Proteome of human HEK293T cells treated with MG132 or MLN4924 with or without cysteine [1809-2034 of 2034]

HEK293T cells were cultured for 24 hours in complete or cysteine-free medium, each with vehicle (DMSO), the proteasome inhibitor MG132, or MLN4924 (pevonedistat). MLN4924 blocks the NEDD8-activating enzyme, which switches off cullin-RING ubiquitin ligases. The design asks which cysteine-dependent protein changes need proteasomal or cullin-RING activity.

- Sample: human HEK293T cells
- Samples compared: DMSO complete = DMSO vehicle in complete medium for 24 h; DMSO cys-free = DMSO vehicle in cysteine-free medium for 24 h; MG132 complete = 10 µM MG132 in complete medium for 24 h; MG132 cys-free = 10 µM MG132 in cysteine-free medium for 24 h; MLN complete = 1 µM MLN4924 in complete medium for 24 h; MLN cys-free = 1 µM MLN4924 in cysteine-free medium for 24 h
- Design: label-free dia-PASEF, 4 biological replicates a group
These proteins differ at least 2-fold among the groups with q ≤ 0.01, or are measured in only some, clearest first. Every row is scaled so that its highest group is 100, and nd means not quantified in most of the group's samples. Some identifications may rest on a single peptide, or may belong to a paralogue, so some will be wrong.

gene name	DMSO complete	DMSO cys-free	MG132 complete	MG132 cys-free	MLN complete	MLN cys-free
RINT1	44	54	100	89	47	67
PNP	58	38	74	100	56	65
PRPSAP1	51	48	73	100	64	71
JMY	60	100	47	56	60	53
SMC4	55	79	99	100	42	55
ACOT7	57	50	75	100	47	67
TRIM5	39	nd	100	68	nd	51
TIMP2	76	49	78	100	61	43
PVR	41	54	89	100	52	65
DZIP3	63	69	89	100	44	nd
PAIP1	66	100	76	90	44	53
ARL6IP6	42	95	62	82	76	100
FOXP1	79	100	71	59	50	39
IRAK1	79	82	46	57	80	100
RCHY1	100	53	89	62	70	47
CDK2	49	41	74	100	58	85
MYO9A	87	100	59	47	74	76
ETF1	56	48	74	100	52	59
RPL30	58	38	67	100	44	63
TRIP11	53	100	93	75	43	50
KIFBP	48	47	69	100	52	59
PRMT5	55	43	66	100	49	59
DNPH1	100	78	49	54	90	98
DPP3	57	46	67	100	46	71
MGRN1	45	85	100	69	65	61
AGL	55	40	65	100	58	71
PBX2	100	95	65	71	63	47
PSAT1	44	46	55	79	48	100
NAA40	100	nd	52	69	43	40
YIPF5	54	62	67	100	47	68
CSPG4	100	66	49	47	55	54
HK2	58	53	83	100	50	74
OVCA2	49	57	62	100	40	48
RAB31	60	43	74	100	78	71
BACH2	100	89	51	48	67	89
FHL1	100	47	49	41	82	61
SNTB1	100	82	48	45	50	53
SBDS	59	56	82	100	48	57
DARS2	51	50	74	100	49	64
MPZL1	51	45	76	100	66	91
ELP6	nd	nd	56	100	40	45
WDR62	71	97	49	48	75	100
SLC38A9	48	59	88	100	39	53
NDUFA10	90	45	76	100	58	68
DRG1	60	46	81	100	68	76
LYPLA1	69	69	65	100	48	69
ARIH2	39	46	94	100	43	77
ARMT1	54	40	57	100	51	74
EIF2S2	51	100	75	69	46	43
GFUS	54	46	75	100	53	75
CARS1	75	100	87	99	46	74
CYRIB	56	43	66	100	66	78
ZNF70	80	100	71	48	66	82
ZNF324	57	44	84	100	75	81
RPL22L1	65	41	72	100	54	44
FMN2	57	100	51	40	66	58
COPS2	52	47	74	100	50	66
PKIA	87	100	75	71	65	39
TLE1	70	100	69	77	49	52
CDK6	52	47	70	100	66	80
MBNL3	100	97	66	61	46	66
DNM1L	62	48	80	100	60	68
DOCK4	100	100	48	46	76	63
SPOUT1	nd	67	48	91	100	42
RPL35	77	42	65	100	84	76
ANXA1	43	66	67	100	57	74
ECHDC1	63	81	80	100	49	60
LAMTOR4	50	69	71	100	74	61
TUBGCP3	100	64	50	42	79	68
PTPN18	100	88	51	43	69	83
COX6B1	100	75	58	49	69	68
ASB3	nd	nd	82	68	49	100
UBE2G2	52	50	100	99	63	55
DNM2	60	48	88	100	63	82
ZNF460	75	48	100	90	63	62
BMP4	100	82	76	43	50	54
GNG12	66	48	63	100	74	99
SHMT1	58	78	77	100	50	58
SRGAP1	100	nd	41	42	68	73
ATP5PB	86	42	72	100	43	44
RUVBL1	58	53	73	100	48	62
DYRK1A	100	50	72	52	76	62
UVRAG	100	99	46	41	57	52
TRAPPC1	46	60	60	100	64	78
DHCR24	nd	nd	92	100	nd	44
NDUFB9	50	46	55	100	46	47
PGD	56	41	62	100	59	80
STK10	59	100	55	47	51	52
PRPF8	62	42	87	100	74	77
AP1B1	55	48	72	100	51	62
DHPS	45	89	49	100	85	58
UTP25	63	100	72	56	51	47
XPO5	57	44	69	100	57	75
TOM1	52	100	53	53	49	58
FAH	60	41	63	100	53	72
PDCD6IP	44	100	77	85	42	52
KDM2B	88	100	74	49	71	64
ABCE1	61	43	77	100	53	67
PBRM1	58	45	79	81	100	63
ERAL1	58	57	100	98	41	67
CBR1	55	44	65	100	62	73
RNF11	52	42	100	85	65	87
ARL13B	58	63	100	79	50	50
RPS4X	67	43	67	100	52	68
KANSL3	46	82	100	86	85	94
FARSB	56	49	70	100	61	65
NCBP2AS2	100	nd	nd	42	nd	nd
NKX1-2	50	nd	100	72	nd	nd
WDR76	47	58	69	57	100	79
IDH3B	41	48	66	100	45	53
TNPO3	51	43	69	100	54	66
NSF	58	49	68	100	50	63
HSPA4L	51	95	74	100	49	49
MRPL27	nd	42	60	100	47	47
DERL1	59	45	78	90	100	90
TOP2A	49	60	77	67	100	64
LRIG1	83	100	98	59	48	49
PMPCB	81	93	74	100	47	64
RCC2	55	48	74	100	50	62
SKIC3	49	43	78	100	50	60
NXN	61	71	79	100	46	76
ODC1	nd	nd	47	100	nd	nd
GMIP	83	95	63	45	100	95
ACTR6	56	48	75	97	100	55
GUSB	97	72	47	100	44	87
NICOL1	49	58	73	100	63	46
ATRIP	nd	100	53	52	nd	44
FABP6	100	80	55	47	63	61
ZNF595	98	100	47	48	69	60
DGCR2	43	67	100	100	55	59
ASS1	57	56	82	100	43	56
VPS28	46	51	74	100	44	57
SRSF12	73	100	84	58	46	59
FAAP20	100	68	62	43	63	60
SARS2	67	100	60	89	52	43
HDHD5	81	68	82	100	50	59
NFIX	70	87	54	50	98	100
RPP30	56	47	77	100	45	53
DHRS4	61	48	72	100	42	nd
USPL1	nd	nd	100	52	47	43
DYNLT1	71	46	81	100	64	68
TBX2	78	49	78	100	74	73
R3HDM2	100	93	51	47	72	70
UBA1	56	54	69	100	49	62
UBE2J1	nd	nd	53	100	49	55
SLC4A2	48	70	79	83	100	96
UBAC2	100	71	49	56	100	74
NHLRC2	64	62	72	100	47	67
LTA4H	54	43	66	100	52	64
MYDGF	63	46	73	100	71	84
HSPBP1	59	55	69	100	45	64
TAF11	50	52	100	72	85	62
UTP4	68	43	93	100	71	75
MT-CO2	100	55	69	55	64	46
HASPIN	76	68	66	48	100	80
TAF1	49	88	54	51	100	75
SPAG5	48	67	100	87	79	68
FAM135A	100	94	70	49	53	45
TARS1	66	66	74	100	47	70
MTX1	nd	nd	98	100	nd	46
CAD	63	46	69	100	52	65
GNPDA1	68	44	65	100	59	79
NCOA7	61	100	50	48	54	70
SOBP	82	83	44	57	62	100
RAPGEF2	73	56	45	53	92	100
DVL3	49	83	67	77	100	91
EPC1	100	72	72	49	58	66
USP22	54	49	65	83	100	66
FHIP1B	94	100	48	52	96	85
FBXO22	61	49	68	100	79	92
TMEM106B	44	56	94	100	44	75
RPS18	70	45	69	100	66	69
C2orf68	100	73	68	45	62	76
ADO	67	100	59	73	49	46
PLOD2	61	46	65	100	64	97
SNRPN/SNRPB	64	47	82	100	65	70
OGFRL1	58	100	52	46	45	57
ANKRD13A	81	100	74	53	47	62
CUL2	53	45	71	100	57	73
CARM1	56	45	72	100	53	67
ZCCHC24	79	100	nd	47	69	74
RPS17	71	45	74	100	76	96
TBC1D10B	70	100	49	52	71	66
UBL5	70	49	87	72	100	88
GCLC	50	47	64	99	81	100
CTBP1	61	89	75	100	48	63
FAF1	52	100	76	88	48	53
EIF2S1	65	83	100	96	48	57
MAPK1	58	56	73	100	49	72
PHPT1	100	76	56	50	70	81
EIF2B1	61	45	76	100	50	62
MICA	87	64	70	47	100	86
ANXA6	63	65	71	100	48	63
RAB4A	50	48	67	100	68	77
GDI2	57	54	71	100	49	61
PANK4	57	45	71	100	47	62
RAN	63	46	67	100	60	74
LSM6	81	47	47	49	100	78
BEND7	76	46	51	73	100	91
WASF3	49	100	57	50	78	66
UBE2V1	67	47	75	100	63	76
SAP30	95	50	58	49	100	84
PAFAH1B1	65	46	81	100	56	67
HADHB	50	65	83	100	50	71
ADGRL1	97	100	82	65	70	50
SOWAHC	83	98	50	86	100	74
SOX6	100	85	65	49	90	92
PRPS2	61	47	69	100	48	57
PGM3	51	52	77	100	50	69
UBXN4	49	67	83	100	77	77
TFG	57	100	60	65	47	60
SRM	60	51	69	100	50	67
PLPP3	52	49	87	100	nd	nd
ZXDC	49	65	84	54	99	100
GDI1	65	64	79	100	49	65
FAR1	92	48	92	100	nd	52
NRBP1	49	61	83	100	65	58
PIK3R2	nd	48	65	100	49	64
ADSL	54	51	64	100	48	58
COPS5	60	56	71	100	50	68
FAM76A	73	nd	63	53	100	56
NCDN	58	49	80	100	57	66
ELMOD2	nd	nd	62	100	nd	nd
HMGCR	nd	nd	91	100	nd	nd
ATG2B	nd	nd	nd	nd	nd	100
TMSB15A/TMSB15B/TMSB15C	100	nd	nd	nd	nd	nd